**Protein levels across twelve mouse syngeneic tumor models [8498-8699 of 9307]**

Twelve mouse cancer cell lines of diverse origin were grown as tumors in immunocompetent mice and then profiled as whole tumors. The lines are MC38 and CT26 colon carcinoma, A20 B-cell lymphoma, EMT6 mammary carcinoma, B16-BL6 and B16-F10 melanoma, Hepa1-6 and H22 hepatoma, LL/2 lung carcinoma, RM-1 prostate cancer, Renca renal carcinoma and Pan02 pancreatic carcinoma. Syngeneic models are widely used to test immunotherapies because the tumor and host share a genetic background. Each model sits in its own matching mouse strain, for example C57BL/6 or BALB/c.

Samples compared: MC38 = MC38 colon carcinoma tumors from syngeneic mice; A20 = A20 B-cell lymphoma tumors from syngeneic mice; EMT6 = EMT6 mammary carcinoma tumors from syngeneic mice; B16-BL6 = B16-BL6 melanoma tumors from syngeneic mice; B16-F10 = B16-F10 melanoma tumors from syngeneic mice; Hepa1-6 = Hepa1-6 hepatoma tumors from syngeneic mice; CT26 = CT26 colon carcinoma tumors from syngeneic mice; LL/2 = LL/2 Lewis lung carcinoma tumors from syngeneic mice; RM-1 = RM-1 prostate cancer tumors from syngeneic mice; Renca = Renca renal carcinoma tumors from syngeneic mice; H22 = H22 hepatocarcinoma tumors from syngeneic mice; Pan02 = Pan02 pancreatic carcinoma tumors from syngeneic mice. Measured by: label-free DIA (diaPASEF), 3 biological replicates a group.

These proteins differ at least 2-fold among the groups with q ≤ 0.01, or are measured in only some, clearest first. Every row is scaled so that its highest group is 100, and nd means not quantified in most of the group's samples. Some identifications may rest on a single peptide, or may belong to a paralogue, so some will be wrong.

gene	protein id	MC38	A20	EMT6	B16-BL6	B16-F10	Hepa1-6	CT26	LL/2	RM-1	Renca	H22	Pan02
Tfe3	Q64092	76	50	69	69	90	47	63	55	100	95	64	59
Rmnd5a	Q80YQ8	72	49	78	86	69	97	93	82	69	100	68	70
Tmem208	Q9CR96	67	52	77	94	100	33	61	47	61	89	32	55
Pdss2	Q33DR3	76	72	59	83	100	65	72	76	53	59	82	44
Dcun1d5	Q9CXV9	72	100	57	72	55	46	47	84	60	52	68	54
Mrpl33	Q9CQP0	43	100	14	37	24	47	37	30	58	27	37	nd
Plekha4	Q8VC98	nd	nd	100	nd	nd	nd	26	nd	nd	nd	nd	nd
Creb5	Q8K1L0	34	nd	39	nd	nd	47	57	55	72	100	27	41
Adat1	Q9JHI2	100	90	89	55	64	91	100	96	94	95	50	67
Tbx4	P70325	37	58	59	48	44	33	64	33	29	46	100	36
Atp5mk	Q78IK2	61	81	44	100	83	36	59	44	38	47	50	44
Rab8b	P61028	83	61	100	71	91	53	65	88	49	60	62	83
Tbc1d12	Q6A039	77	nd	76	31	31	100	56	45	45	39	68	68
Dnai4	E9PYY5	nd	nd	nd	nd	nd	100	nd	nd	23	nd	nd	29
Znf654	Q9DAU9	71	96	55	84	100	61	56	53	41	61	57	55
Otub2	Q9CQX0	55	100	nd	56	30	23	44	23	24	34	nd	34
C1ql2/C1ql3	Q8CFR0	nd	nd	nd	100	27	nd	nd	nd	nd	nd	nd	nd
Icmt	Q9EQK7	63	86	59	65	100	56	52	93	73	80	44	64
Bcl2l2	P70345	50	nd	100	77	34	63	72	48	55	46	69	74
Mkrn1	Q9QXP6	69	63	82	70	100	69	80	51	58	48	58	63
Ap4s1	Q9WVL1	84	93	85	53	59	61	64	45	52	100	45	63
Smim19	Q80ZU4	33	51	51	54	55	100	56	32	30	40	nd	71
Ran	P62827	70	95	62	72	47	100	93	63	84	60	67	57
Gmeb2	P58929	66	80	70	43	55	100	79	76	96	77	82	62
Sfxn4	Q925N1	nd	nd	24	72	100	nd	29	31	35	29	nd	nd
Sclt1	G5E861	51	61	57	61	51	47	65	100	66	86	79	77
Arhgap23	Q69ZH9	37	68	61	41	54	100	53	34	89	47	46	63
Ube2d3/Ube2d2	P61079	88	95	75	39	38	60	54	72	64	94	100	92
Polg	P54099	77	86	54	58	77	100	67	62	82	65	47	51
Vsig1	Q9D2J4	24	nd	nd	nd	nd	100	nd	nd	nd	nd	nd	nd
Znf664	Q4VA44	44	83	23	84	86	100	69	74	97	53	35	62
Znf260	Q62513	92	85	73	57	67	100	75	53	61	47	37	78
Rbm18	Q9CR83	19	100	42	40	32	59	37	52	52	40	74	43
Adcy4	Q91WF3	54	31	89	31	74	34	36	48	46	nd	19	100
Rps10	P63325	100	63	56	65	55	90	79	77	90	43	79	36
Chd9	Q8BYH8	73	37	54	57	100	45	43	59	51	55	57	41
Ercc1	P07903	72	57	43	100	95	78	60	57	77	65	70	96
Rps7	P62082	78	65	100	53	49	63	71	68	88	54	78	47
Cdc37l1	Q9CZP7	98	64	95	100	59	50	61	61	44	59	46	63
Cep162	Q6ZQ06	48	95	82	85	100	52	66	77	40	65	54	49
Rwdd1	Q9CQK7	74	95	68	80	46	100	67	82	62	79	64	69
Ticrr	Q8BQ33	58	100	47	43	59	43	51	38	55	46	66	36
Ly6c2	P0CW03	51	nd	nd	21	36	43	nd	100	97	nd	33	66
Nr5a1	P33242	nd	nd	nd	20	nd	nd	nd	100	nd	nd	nd	nd
Egr1	P08046	21	29	87	nd	nd	47	100	nd	68	23	16	50
Polr3h	Q9D2C6	86	94	56	68	47	100	74	47	75	43	71	55
Megf6	Q80V70	22	nd	41	97	92	25	27	31	nd	nd	100	17
P01741	P01741	9	nd	36	nd	nd	nd	19	7	nd	13	100	22
Hilpda	Q9JLS0	25	nd	47	67	100	16	nd	nd	75	39	23	nd
Pms2	P54279	61	100	49	50	60	98	78	66	70	53	71	47
Brf2	Q3UAW9	53	35	45	92	43	46	30	28	36	61	100	49
Tmcc1	Q69ZZ6	49	61	86	96	100	74	61	63	56	77	98	62
Fbxl2	Q8BH16	89	nd	nd	72	51	nd	60	55	35	100	nd	49
Lrfn4	Q80XU8	29	nd	44	33	41	nd	nd	100	45	14	14	49
Znf574	Q8BY46	53	61	46	47	58	100	70	43	62	41	60	51
Phf5a	P83870	72	100	68	67	90	49	71	68	75	58	63	74
Col6a4	A2AX52	nd	100	nd	52	38	33	nd	30	72	nd	nd	20
Epha1	Q60750	nd	nd	100	14	20	21	nd	nd	nd	nd	nd	nd
Hm13	Q9D8V0	49	64	76	46	77	85	69	47	100	95	50	51
Wdr53	Q9DB94	67	100	39	49	32	36	35	35	56	78	37	54
Ppia	P17742	48	79	72	100	59	75	68	83	70	53	85	70
Ufd1	P70362	100	73	58	67	46	84	60	68	88	67	63	70
Znf691	Q3TDE8	26	100	29	36	40	28	25	35	35	39	38	41
Rps27	Q6ZWU9	91	55	72	54	52	66	68	69	100	48	63	58
Rab43	Q8CG50	66	77	80	87	72	61	59	67	51	100	44	79
Tex9	Q9D845	23	20	nd	100	33	nd	nd	43	46	83	nd	16
Rhpn2	Q8BWR8	18	nd	nd	nd	42	100	38	nd	nd	61	17	38
Ino80c	Q8BHA0	62	100	44	41	47	60	67	57	81	63	56	41
Ccnq	Q8QZR8	67	100	65	59	92	94	54	72	61	30	72	57
Resf1	Q5DTW7	59	84	54	48	44	57	74	100	73	55	92	47
Tm7sf2	Q71KT5	26	57	40	22	100	35	22	23	nd	33	33	42
Jmjd8	Q3TA59	21	46	49	55	100	60	49	29	82	43	41	50
Klf16	P58334	63	100	50	39	38	80	60	95	73	33	89	35
Cd3d	P04235	58	100	80	nd	nd	43	21	58	30	nd	31	56
Sema4g	Q9WUH7	30	nd	35	100	56	98	40	nd	nd	nd	nd	nd
Phka1	P18826	46	82	76	100	77	62	64	67	58	58	36	85
Acot6	Q32Q92	nd	67	42	53	nd	40	40	37	nd	100	nd	84
Zdhhc7	Q91WU6	58	40	73	55	100	41	59	76	46	69	34	56
Gsdmc	Q99NB5	100	nd	nd	29	24	14	34	33	nd	24	nd	nd
Fbxl19	Q6PB97	31	86	61	66	70	59	29	55	51	63	100	59
Meis2	P97367	nd	26	nd	nd	nd	nd	nd	nd	100	nd	nd	66
Sgf29	Q9DA08	46	100	40	44	43	58	62	55	55	44	71	51
Zfp36	P22893	52	59	50	22	24	46	29	17	100	14	61	41
Dcun1d3	Q8K0V2	45	44	87	55	72	100	76	50	88	44	65	78
Bloc1s4	Q8VED2	62	50	80	64	59	49	100	75	66	96	76	78
Krtcap2	Q5RL79	62	60	83	81	100	48	74	61	51	71	42	85
Taf1d	Q9D4V4	45	100	nd	34	42	nd	40	75	38	nd	36	nd
Med31	Q9CXU1	73	100	64	59	63	39	79	63	94	67	93	67
Dolpp1	Q9JMF7	64	90	69	54	100	44	70	63	49	93	88	55
Cklf	Q9DAS1	38	70	100	45	64	37	78	62	71	28	46	39
Mcts1	Q9DB27	92	91	74	69	50	63	91	84	91	71	100	92
Bcap31	Q61335	78	45	65	65	93	55	100	77	52	57	44	56
Pdss1	Q33DR2	56	57	31	56	84	43	54	59	56	79	100	37
Lama2	Q60675	27	82	54	45	76	49	29	39	23	50	49	100
Apool	Q78IK4	47	62	55	49	53	53	100	81	54	57	84	49
Cstf2	Q8BIQ5	66	76	55	54	60	71	79	55	100	62	84	45
Stx4	P70452	68	85	77	57	62	47	100	50	73	54	49	63
Ube2v2	Q9D2M8	78	91	50	67	39	58	49	54	58	100	68	71
Sh2d5	Q8JZW5	nd	38	54	nd	nd	38	38	27	100	nd	24	38
Ndufb1	P0DN34	59	43	32	81	100	40	62	51	43	72	68	42
Kat14	Q8CID0	66	92	54	66	64	78	98	95	100	68	47	74
Pole3	Q9JKP7	63	79	47	54	53	48	61	58	60	48	100	37
Il21r	Q9JHX3	21	100	nd	nd	nd	nd	nd	20	nd	nd	nd	nd
Daam2	Q80U19	37	35	85	71	100	39	nd	39	nd	84	nd	32
Lin7a	Q8JZS0	53	50	46	86	64	100	58	48	74	49	37	53
Snx11	Q91WL6	55	46	64	54	69	51	55	48	43	100	47	67
Rarb	P22605	73	88	77	24	28	40	84	73	49	55	46	100
Cdpf1	Q8R3A2	87	51	36	100	79	49	27	53	40	43	36	49
Zfp26	P10076	45	100	54	53	64	75	60	59	71	48	36	69
Trim34a	Q99PP6	64	48	58	56	37	100	49	53	88	47	44	72
Dcaf10	A2AKB9	100	94	71	59	92	79	59	45	71	59	82	57
Rpl27a	P14115	100	77	70	59	54	54	69	68	90	54	48	69
Trim31	Q8R0K2	62	44	86	69	37	99	95	45	70	76	54	100
Plcl2	Q8K394	87	97	99	47	69	50	96	90	61	54	54	100
Tsen2	Q6P7W5	69	100	47	72	53	85	51	52	59	69	100	58
Cds2	Q99L43	53	64	75	71	88	52	84	79	100	52	44	50
Kdm2b	Q6P1G2	45	88	51	59	75	100	61	67	82	54	48	73
Myh11	O08638	42	72	83	42	58	88	41	57	29	54	100	64
Smim29	Q8R043	67	100	24	55	73	53	66	56	52	22	63	37
Cops8	Q8VBV7	53	47	64	68	47	68	72	54	68	62	100	77
Atp13a4	Q5XF90	24	43	59	52	32	83	59	38	51	100	97	51
Id1	P20067	nd	nd	nd	nd	nd	100	nd	31	86	22	73	37
Rab3b	Q9CZT8	nd	nd	nd	nd	18	nd	nd	nd	100	nd	65	27
Klhl1	Q9JI74	97	96	74	59	54	35	100	72	59	54	38	39
Svep1	A2AVA0	48	37	75	58	50	58	54	52	44	58	84	100
Nek4	Q9Z1J2	38	50	56	64	55	56	55	48	53	100	37	59
Micos13	Q8R404	44	38	46	100	91	43	61	77	60	66	76	51
Stoml1	Q8CI66	35	nd	32	41	39	36	39	41	26	19	18	100
Milr1	Q3TB92	65	24	52	nd	nd	25	46	80	44	59	51	100
Brpf3	B2KF05	48	66	49	73	100	49	58	52	84	48	61	52
Arf4	P61750	71	41	100	77	67	76	64	41	63	72	74	78
Fbxw11	Q5SRY7	73	86	64	100	97	67	50	64	79	54	89	66
Ctla2a	P12399	69	nd	69	48	53	88	73	81	100	91	26	72
Enox2	Q8R0Z2	100	nd	nd	nd	nd	46	27	nd	nd	nd	nd	61
Sergef	Q80YD6	53	74	62	100	54	76	60	55	42	68	76	56
Med25	Q8VCB2	66	77	53	62	59	100	75	58	82	47	86	63
Ash1l	Q99MY8	52	nd	36	64	93	60	66	58	100	34	58	39
Fam117b	Q3U3E2	100	46	59	54	80	50	33	65	44	94	69	65
Fkbp1b	Q9Z2I2	nd	nd	100	nd	nd	nd	nd	55	25	41	46	52
Lrrc42	Q8R2U7	100	42	97	nd	nd	43	21	53	67	nd	66	40
Commd1	Q8K4M5	62	66	62	51	44	69	57	52	51	82	76	100
Lrif1	Q8CDD9	37	100	42	52	62	58	48	53	84	51	62	62
Dpy30	Q99LT0	53	100	43	46	72	54	51	65	90	62	72	39
Bicra	F8VPZ9	47	70	61	50	55	72	77	49	100	39	54	59
Spsb2	O88838	90	30	59	66	97	55	100	55	62	55	71	99
Nlrp3	Q8R4B8	89	40	100	43	71	57	82	89	63	69	70	82
Mex3b	Q69Z36	77	38	84	47	59	74	39	72	93	71	46	100
Snrpd3	P62320	76	100	60	55	65	68	73	69	81	49	73	62
Elapor2	Q3UZV7	34	47	38	100	65	21	29	41	28	24	38	82
Ing5	Q9D8Y8	52	80	52	53	57	65	72	100	84	43	59	57
Upp2	Q8CGR7	56	28	80	100	58	32	nd	49	33	51	28	nd
Traf3ip1	Q149C2	57	47	52	55	35	46	34	52	43	100	66	75
Znf728	Q6P5C7	27	100	57	31	33	32	52	33	45	46	44	79
Mlx	O08609	63	100	42	32	43	54	44	82	47	74	53	33
Plekhh2	Q8C115	nd	nd	42	33	33	nd	69	29	100	nd	nd	nd
Ptpro	E9Q612	83	40	70	nd	nd	46	53	100	32	69	67	92
Otud1	Q9CUB6	25	nd	23	32	38	35	100	21	37	nd	36	24
Id3	P41133	27	82	80	22	nd	42	nd	48	84	30	52	100
Pank1	Q8K4K6	56	66	nd	100	68	48	35	nd	50	nd	nd	24
Rnf7	Q9WTZ1	80	100	61	72	48	43	64	64	60	65	71	75
Snai1	Q02085	55	100	56	17	61	26	40	44	31	35	25	42
Rps19	Q9CZX8	100	63	66	49	37	83	80	75	90	43	64	51
Cavin4	A2AMM0	nd	nd	25	nd	nd	34	76	nd	72	nd	48	100
Pex3	Q9QXY9	88	72	76	70	100	62	77	88	72	91	48	48
Prx	O55103	29	30	78	28	26	34	29	17	23	29	100	46
Cmah	Q61419	nd	100	58	58	nd	62	15	nd	20	22	43	57
Slc2a13	Q3UHK1	33	29	58	31	93	50	54	59	51	40	48	100
Chd6	A3KFM7	45	51	41	67	100	48	64	58	81	47	53	58
Ikbkg	O88522	77	78	88	65	62	100	75	54	56	80	50	82
Birc2	Q62210	47	100	69	53	50	61	74	55	52	69	58	81
Caskin2	Q8VHK1	52	63	60	61	48	90	50	60	79	100	69	67
Msl3	Q9WVG9	46	100	33	nd	39	59	26	54	31	31	41	26
H2ac21	Q64522	51	42	58	65	77	51	90	32	53	88	100	62
Hyi	Q8R1F5	nd	79	100	nd	nd	nd	50	nd	nd	31	77	nd
Rrn3	B2RS91	90	100	41	50	71	42	52	72	47	61	78	43
Dph3	Q8K0W9	49	85	65	68	32	74	90	60	54	91	100	62
Ino80	Q6ZPV2	86	100	53	62	67	80	77	74	83	46	66	62
Nepro	Q8R2U2	72	66	55	84	100	88	82	85	83	65	79	42
Mpp1	P70290	88	41	93	65	100	62	71	97	48	63	80	66
Mettl8	A2AUU0	54	nd	nd	57	100	97	35	68	70	57	nd	nd
Tram1l1	Q8QZR0	nd	nd	nd	80	100	nd	nd	22	nd	nd	nd	nd
Tead3	P70210	nd	nd	nd	nd	nd	59	83	nd	100	89	nd	24
Nedd9	O35177	nd	71	49	87	50	100	68	35	29	53	73	100
Senp8	Q9D2Z4	100	54	29	51	33	58	40	62	38	92	37	66
Rpl22	P67984	100	73	58	66	56	55	50	76	72	49	78	58
Tnfaip1	O70479	88	37	52	63	100	92	40	65	72	68	41	49
Chml	Q9QZD5	50	58	44	36	27	100	61	63	43	85	53	43
Hoxd10	P28359	70	nd	nd	nd	nd	23	nd	100	nd	83	nd	nd
H2bc1	P70696	53	100	86	65	86	60	75	nd	nd	33	89	49
Tmem102	Q3UPR7	nd	33	nd	nd	nd	100	nd	nd	nd	40	41	nd
Fbxo11	Q7TPD1	84	65	60	70	91	47	77	82	100	55	71	74
Rab40c	Q8VHQ4	80	51	69	39	58	95	60	80	76	57	100	80
Kpna6	O35345	84	61	100	76	71	64	49	89	90	63	94	68
Aldh1a3	Q9JHW9	40	42	34	nd	26	100	26	47	26	92	78	98
Prr5	Q812A5	nd	100	55	40	nd	nd	28	54	20	nd	nd	30
Il2rb	P16297	nd	nd	nd	nd	nd	nd	100	nd	nd	nd	15	nd
Irag1	Q9WUX5	nd	nd	nd	64	100	25	nd	nd	15	19	nd	nd
Bora	Q8BS90	nd	100	53	30	nd	26	35	23	47	57	32	38
Lynx1	P0DP60	77	16	44	nd	nd	53	86	nd	nd	63	51	100
Chadl	E9Q7T7	nd	nd	nd	100	25	nd	nd	nd	nd	nd	nd	nd
Pde3a	Q9Z0X4	75	63	82	98	57	79	77	59	44	87	100	73
Thap4	Q6P3Z3	51	40	44	39	41	71	74	100	74	42	53	49